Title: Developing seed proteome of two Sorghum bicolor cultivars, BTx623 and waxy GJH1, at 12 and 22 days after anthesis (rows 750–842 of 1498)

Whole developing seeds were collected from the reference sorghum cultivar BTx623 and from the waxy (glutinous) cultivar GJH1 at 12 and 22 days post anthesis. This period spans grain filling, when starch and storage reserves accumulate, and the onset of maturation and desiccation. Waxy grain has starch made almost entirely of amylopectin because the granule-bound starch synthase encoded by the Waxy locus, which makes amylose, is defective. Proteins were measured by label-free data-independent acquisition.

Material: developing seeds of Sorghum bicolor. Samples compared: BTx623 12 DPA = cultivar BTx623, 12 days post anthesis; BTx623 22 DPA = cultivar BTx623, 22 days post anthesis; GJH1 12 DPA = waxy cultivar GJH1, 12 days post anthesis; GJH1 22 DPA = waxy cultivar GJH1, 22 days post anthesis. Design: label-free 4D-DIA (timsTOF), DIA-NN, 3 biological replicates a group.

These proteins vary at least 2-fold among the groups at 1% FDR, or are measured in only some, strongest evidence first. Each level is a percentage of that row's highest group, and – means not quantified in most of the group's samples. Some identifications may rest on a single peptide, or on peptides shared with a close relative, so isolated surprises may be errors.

3-hydroxybutyryl-CoA dehydrogenase (SORBI_3003G324000): BTx623 12 DPA = 39, BTx623 22 DPA = 65, GJH1 12 DPA = 50, GJH1 22 DPA = 100; Peroxidase (SORBI_3005G011300): BTx623 12 DPA = 62, BTx623 22 DPA = 100, GJH1 12 DPA = 34, GJH1 22 DPA = 48; protein-serine/threonine phosphatase (SORBI_3002G312900): BTx623 12 DPA = 42, BTx623 22 DPA = 86, GJH1 12 DPA = 75, GJH1 22 DPA = 100; Arginine/serine-rich splicing factor SC31 transcript I (SC31): BTx623 12 DPA = 73, BTx623 22 DPA = 100, GJH1 12 DPA = 36, GJH1 22 DPA = 58; Btz domain-containing protein (SORBI_3003G206600): BTx623 12 DPA = 100, BTx623 22 DPA = 65, GJH1 12 DPA = 49, GJH1 22 DPA = 32; methylcrotonoyl-CoA carboxylase (SORBI_3007G130600): BTx623 12 DPA = 55, BTx623 22 DPA = 96, GJH1 12 DPA = 40, GJH1 22 DPA = 100; pyruvate decarboxylase (SORBI_3003G061300): BTx623 12 DPA = 35, BTx623 22 DPA = 100, GJH1 12 DPA = 38, GJH1 22 DPA = 72; Glyceraldehyde-3-phosphate dehydrogenase (SORBI_3004G205100): BTx623 12 DPA = 39, BTx623 22 DPA = 54, GJH1 12 DPA = 97, GJH1 22 DPA = 100; PDZ domain-containing protein (SORBI_3009G237000): BTx623 12 DPA = 100, BTx623 22 DPA = 79, GJH1 12 DPA = 58, GJH1 22 DPA = 37; Uncharacterized protein (SORBI_3002G043400): BTx623 12 DPA = 50, BTx623 22 DPA = 89, GJH1 12 DPA = 34, GJH1 22 DPA = 100; Bifunctional inhibitor/plant lipid transfer protein/seed storage helical domain-containing protein (SORBI_3002G070200): BTx623 12 DPA = 100, BTx623 22 DPA = 52, GJH1 12 DPA = 53, GJH1 22 DPA = 40; Granulins domain-containing protein (SORBI_3004G190300): BTx623 12 DPA = 100, BTx623 22 DPA = 51, GJH1 12 DPA = 19, GJH1 22 DPA = –; Uncharacterized protein (SORBI_3009G005750): BTx623 12 DPA = 39, BTx623 22 DPA = 35, GJH1 12 DPA = 100, GJH1 22 DPA = 80; Lactoylglutathione lyase (SORBI_3007G069200): BTx623 12 DPA = 47, BTx623 22 DPA = 85, GJH1 12 DPA = 55, GJH1 22 DPA = 100; Longin domain-containing protein (SORBI_3003G438200): BTx623 12 DPA = 34, BTx623 22 DPA = 73, GJH1 12 DPA = 84, GJH1 22 DPA = 100; Glycosyltransferase (SORBI_3009G066100): BTx623 12 DPA = 100, BTx623 22 DPA = 24, GJH1 12 DPA = 71, GJH1 22 DPA = 37; Peroxidase (SORBI_3001G444500): BTx623 12 DPA = 100, BTx623 22 DPA = 89, GJH1 12 DPA = 35, GJH1 22 DPA = 38; Amidase domain-containing protein (SORBI_3005G139300): BTx623 12 DPA = 79, BTx623 22 DPA = 100, GJH1 12 DPA = 45, GJH1 22 DPA = 86; Factor of DNA methylation 1-5/IDN2 domain-containing protein (SORBI_3003G230600): BTx623 12 DPA = 100, BTx623 22 DPA = 64, GJH1 12 DPA = 96, GJH1 22 DPA = 36; Glycosyl hydrolase family 13 catalytic domain-containing protein (SORBI_3006G015800): BTx623 12 DPA = 42, BTx623 22 DPA = 79, GJH1 12 DPA = 47, GJH1 22 DPA = 100; Uncharacterized protein (SORBI_3004G020300): BTx623 12 DPA = 100, BTx623 22 DPA = 48, GJH1 12 DPA = 56, GJH1 22 DPA = 24; FAS1 domain-containing protein (Sb2276s002020): BTx623 12 DPA = 100, BTx623 22 DPA = –, GJH1 12 DPA = 30, GJH1 22 DPA = 28; AB hydrolase-1 domain-containing protein (SORBI_3002G200900): BTx623 12 DPA = 100, BTx623 22 DPA = 32, GJH1 12 DPA = 96, GJH1 22 DPA = 53; Ubiquinone biosynthesis protein (SORBI_3001G342900): BTx623 12 DPA = 45, BTx623 22 DPA = 100, GJH1 12 DPA = 62, GJH1 22 DPA = 98; BAHD acyltransferase DCR (SORBI_3007G165800): BTx623 12 DPA = 91, BTx623 22 DPA = 38, GJH1 12 DPA = 100, GJH1 22 DPA = 41; Peptidase A1 domain-containing protein (SORBI_3003G208800): BTx623 12 DPA = 100, BTx623 22 DPA = 63, GJH1 12 DPA = 42, GJH1 22 DPA = 62; Cardiolipin synthase N-terminal domain-containing protein (SORBI_3007G101300): BTx623 12 DPA = 49, BTx623 22 DPA = 35, GJH1 12 DPA = 100, GJH1 22 DPA = 89; Mitochondrial glycoprotein (SORBI_3008G014300): BTx623 12 DPA = 35, BTx623 22 DPA = 41, GJH1 12 DPA = 100, GJH1 22 DPA = 75; DJ-1/PfpI domain-containing protein (SORBI_3003G017700): BTx623 12 DPA = 46, BTx623 22 DPA = 90, GJH1 12 DPA = 51, GJH1 22 DPA = 100.
40S ribosomal protein S24 (SORBI_3010G166100): BTx623 12 DPA = 55, BTx623 22 DPA = 100, GJH1 12 DPA = 38, GJH1 22 DPA = 30; Subtilisin-like protease (SORBI_3001G529700): BTx623 12 DPA = 77, BTx623 22 DPA = 44, GJH1 12 DPA = 97, GJH1 22 DPA = 100; Cystatin domain-containing protein (SORBI_3008G048600): BTx623 12 DPA = 100, BTx623 22 DPA = 19, GJH1 12 DPA = 25, GJH1 22 DPA = –; Bifunctional inhibitor/plant lipid transfer protein/seed storage helical domain-containing protein (SORBI_3008G064000): BTx623 12 DPA = 56, BTx623 22 DPA = 30, GJH1 12 DPA = 67, GJH1 22 DPA = 100; Large ribosomal subunit protein uL14c (rpl14): BTx623 12 DPA = 100, BTx623 22 DPA = 44, GJH1 12 DPA = 64, GJH1 22 DPA = 35; persulfide dioxygenase (SORBI_3003G249900): BTx623 12 DPA = 45, BTx623 22 DPA = 66, GJH1 12 DPA = 72, GJH1 22 DPA = 100; GDSL esterase/lipase (SORBI_3010G156000): BTx623 12 DPA = 19, BTx623 22 DPA = 100, GJH1 12 DPA = –, GJH1 22 DPA = 99; Phosphoglycerate kinase (SORBI_3009G183700): BTx623 12 DPA = 100, BTx623 22 DPA = 53, GJH1 12 DPA = 78, GJH1 22 DPA = 47; TauD/TfdA-like domain-containing protein (SORBI_3003G035900): BTx623 12 DPA = 47, BTx623 22 DPA = 100, GJH1 12 DPA = 40, GJH1 22 DPA = 50; Thaumatin-like protein (SORBI_3002G116700): BTx623 12 DPA = 97, BTx623 22 DPA = 27, GJH1 12 DPA = 100, GJH1 22 DPA = –; RING-type domain-containing protein (SORBI_3003G434900): BTx623 12 DPA = 86, BTx623 22 DPA = 100, GJH1 12 DPA = 54, GJH1 22 DPA = 39; glucan endo-1,3-beta-D-glucosidase (SORBI_3001G346200): BTx623 12 DPA = 29, BTx623 22 DPA = 40, GJH1 12 DPA = 51, GJH1 22 DPA = 100; AB hydrolase-1 domain-containing protein (SORBI_3003G321000): BTx623 12 DPA = 23, BTx623 22 DPA = 49, GJH1 12 DPA = 24, GJH1 22 DPA = 100; Xyloglucan endotransglucosylase/hydrolase (SORBI_3007G090463): BTx623 12 DPA = 28, BTx623 22 DPA = 60, GJH1 12 DPA = 76, GJH1 22 DPA = 100; Alpha-mannosidase (SORBI_3001G268700): BTx623 12 DPA = 44, BTx623 22 DPA = 77, GJH1 12 DPA = 42, GJH1 22 DPA = 100; Amine oxidase domain-containing protein (SORBI_3001G472000): BTx623 12 DPA = 40, BTx623 22 DPA = 36, GJH1 12 DPA = 65, GJH1 22 DPA = 100; Senescence domain-containing protein (SORBI_3010G267600): BTx623 12 DPA = 29, BTx623 22 DPA = 80, GJH1 12 DPA = 74, GJH1 22 DPA = 100; GPI-anchored protein LLG1-like domain-containing protein (SORBI_3004G257300): BTx623 12 DPA = 44, BTx623 22 DPA = 50, GJH1 12 DPA = 92, GJH1 22 DPA = 100; Uncharacterized protein (SORBI_3001G136500): BTx623 12 DPA = 100, BTx623 22 DPA = 88, GJH1 12 DPA = 35, GJH1 22 DPA = 32; Uncharacterized protein (SORBI_3007G032500): BTx623 12 DPA = 60, BTx623 22 DPA = 32, GJH1 12 DPA = 100, GJH1 22 DPA = 37; Bifunctional inhibitor/plant lipid transfer protein/seed storage helical domain-containing protein (SORBI_3007G192200): BTx623 12 DPA = 38, BTx623 22 DPA = 71, GJH1 12 DPA = 27, GJH1 22 DPA = 100; PABS domain-containing protein (SORBI_3010G153900): BTx623 12 DPA = 31, BTx623 22 DPA = 60, GJH1 12 DPA = 39, GJH1 22 DPA = 100; Cysteine synthase (SORBI_3006G016900): BTx623 12 DPA = 100, BTx623 22 DPA = 42, GJH1 12 DPA = 87, GJH1 22 DPA = 52; NmrA-like domain-containing protein (SORBI_3008G106800): BTx623 12 DPA = 38, BTx623 22 DPA = 43, GJH1 12 DPA = 56, GJH1 22 DPA = 100; Glutathione S-transferase (SORBI_3001G065800): BTx623 12 DPA = 41, BTx623 22 DPA = 100, GJH1 12 DPA = 55, GJH1 22 DPA = 82; Glycosyltransferase (SORBI_3002G070800): BTx623 12 DPA = 32, BTx623 22 DPA = –, GJH1 12 DPA = 100, GJH1 22 DPA = 19; PH domain-containing protein (SORBI_3002G420800): BTx623 12 DPA = 81, BTx623 22 DPA = 100, GJH1 12 DPA = 41, GJH1 22 DPA = 81; Equilibrative nucleoside transporter 1 (SORBI_3007G073700): BTx623 12 DPA = 21, BTx623 22 DPA = 25, GJH1 12 DPA = 48, GJH1 22 DPA = 100; Expansin (SORBI_3001G033300): BTx623 12 DPA = 100, BTx623 22 DPA = 71, GJH1 12 DPA = 37, GJH1 22 DPA = 52.
RRM domain-containing protein (SORBI_3001G224200): BTx623 12 DPA = 57, BTx623 22 DPA = 100, GJH1 12 DPA = 38, GJH1 22 DPA = 76; Clp R domain-containing protein (SORBI_3003G293500): BTx623 12 DPA = 25, BTx623 22 DPA = 33, GJH1 12 DPA = 61, GJH1 22 DPA = 100; DUF6817 domain-containing protein (SORBI_3004G354500): BTx623 12 DPA = 78, BTx623 22 DPA = 100, GJH1 12 DPA = 31, GJH1 22 DPA = –; Alcohol dehydrogenase 1 (Adh1): BTx623 12 DPA = 45, BTx623 22 DPA = 100, GJH1 12 DPA = 54, GJH1 22 DPA = 88; Alpha-galactosidase (SORBI_3001G208100): BTx623 12 DPA = 100, BTx623 22 DPA = 73, GJH1 12 DPA = 45, GJH1 22 DPA = 41; 3-methyl-2-oxobutanoate dehydrogenase (2-methylpropanoyl-transferring) (SORBI_3008G062200): BTx623 12 DPA = 56, BTx623 22 DPA = 45, GJH1 12 DPA = 25, GJH1 22 DPA = 100; FAD-binding FR-type domain-containing protein (SORBI_3004G151600): BTx623 12 DPA = 100, BTx623 22 DPA = 62, GJH1 12 DPA = 75, GJH1 22 DPA = 39; malate dehydrogenase (SORBI_3008G186200): BTx623 12 DPA = 47, BTx623 22 DPA = 93, GJH1 12 DPA = 57, GJH1 22 DPA = 100; Uncharacterized protein (SORBI_3002G122000): BTx623 12 DPA = 100, BTx623 22 DPA = 45, GJH1 12 DPA = 41, GJH1 22 DPA = 47; Catalase (SORBI_3004G011566): BTx623 12 DPA = 66, BTx623 22 DPA = 42, GJH1 12 DPA = 35, GJH1 22 DPA = 100; Haloacid dehalogenase-like hydrolase domain-containing protein Sgpp (SORBI_3001G292000): BTx623 12 DPA = 25, BTx623 22 DPA = 71, GJH1 12 DPA = 25, GJH1 22 DPA = 100; Uncharacterized protein (SORBI_3001G123300): BTx623 12 DPA = 100, BTx623 22 DPA = 46, GJH1 12 DPA = 48, GJH1 22 DPA = 56; Peptidase A1 domain-containing protein (SORBI_3006G031300): BTx623 12 DPA = 64, BTx623 22 DPA = 100, GJH1 12 DPA = 23, GJH1 22 DPA = –; L-ascorbate oxidase (SORBI_3010G230000): BTx623 12 DPA = 100, BTx623 22 DPA = 31, GJH1 12 DPA = 49, GJH1 22 DPA = 61; Uncharacterized protein (SORBI_3003G431900): BTx623 12 DPA = 36, BTx623 22 DPA = 46, GJH1 12 DPA = 92, GJH1 22 DPA = 100; Uncharacterized protein (SORBI_3007G192500): BTx623 12 DPA = –, BTx623 22 DPA = 27, GJH1 12 DPA = 24, GJH1 22 DPA = 100; Non-specific lipid-transfer protein (SORBI_3008G030700): BTx623 12 DPA = 100, BTx623 22 DPA = 29, GJH1 12 DPA = 80, GJH1 22 DPA = 34; Uncharacterized protein (SORBI_3006G255900): BTx623 12 DPA = 61, BTx623 22 DPA = 41, GJH1 12 DPA = 100, GJH1 22 DPA = 77; Peptidase A1 domain-containing protein (SORBI_3005G064400): BTx623 12 DPA = 100, BTx623 22 DPA = 46, GJH1 12 DPA = 41, GJH1 22 DPA = 33; Chloride channel protein (SORBI_3004G179300): BTx623 12 DPA = 27, BTx623 22 DPA = 33, GJH1 12 DPA = 92, GJH1 22 DPA = 100; BHLH domain-containing protein (SORBI_3005G131900): BTx623 12 DPA = 100, BTx623 22 DPA = 43, GJH1 12 DPA = 47, GJH1 22 DPA = 29; soluble epoxide hydrolase (SORBI_3003G116700): BTx623 12 DPA = 41, BTx623 22 DPA = 75, GJH1 12 DPA = 83, GJH1 22 DPA = 100; Succinate-semialdehyde dehydrogenase (SORBI_3004G058600): BTx623 12 DPA = 50, BTx623 22 DPA = 100, GJH1 12 DPA = 54, GJH1 22 DPA = 97; Glycosyltransferase 61 catalytic domain-containing protein (SORBI_3004G007600): BTx623 12 DPA = 42, BTx623 22 DPA = 32, GJH1 12 DPA = 100, GJH1 22 DPA = 59; 2-oxoadipate dioxygenase/decarboxylase (SORBI_3001G227800): BTx623 12 DPA = 43, BTx623 22 DPA = 100, GJH1 12 DPA = 35, GJH1 22 DPA = 60; 1-aminocyclopropane-1-carboxylate oxidase 1 (SORBI_3004G313100): BTx623 12 DPA = 100, BTx623 22 DPA = 69, GJH1 12 DPA = 77, GJH1 22 DPA = 36; FAD-binding PCMH-type domain-containing protein (SORBI_3002G107000): BTx623 12 DPA = 48, BTx623 22 DPA = 86, GJH1 12 DPA = 30, GJH1 22 DPA = 100; DUF1618 domain-containing protein (SORBI_3004G294600): BTx623 12 DPA = 100, BTx623 22 DPA = 93, GJH1 12 DPA = 53, GJH1 22 DPA = 34; glutathione transferase (SORBI_3009G137500): BTx623 12 DPA = 34, BTx623 22 DPA = 100, GJH1 12 DPA = 56, GJH1 22 DPA = 68.
Esterase (SORBI_3010G044500): BTx623 12 DPA = 100, BTx623 22 DPA = 22, GJH1 12 DPA = –, GJH1 22 DPA = –; EF-hand domain-containing protein (SORBI_3001G339801): BTx623 12 DPA = 46, BTx623 22 DPA = 100, GJH1 12 DPA = 41, GJH1 22 DPA = 86; Peptidase A1 domain-containing protein (SORBI_3008G184500): BTx623 12 DPA = –, BTx623 22 DPA = –, GJH1 12 DPA = 27, GJH1 22 DPA = 100; EF-hand domain-containing protein (SORBI_3004G247500): BTx623 12 DPA = 100, BTx623 22 DPA = 54, GJH1 12 DPA = 57, GJH1 22 DPA = 32; Phosphotransferase (SORBI_3009G069800): BTx623 12 DPA = 42, BTx623 22 DPA = 86, GJH1 12 DPA = 55, GJH1 22 DPA = 100; WAT1-related protein (SORBI_3001G502700): BTx623 12 DPA = 31, BTx623 22 DPA = 44, GJH1 12 DPA = 67, GJH1 22 DPA = 100.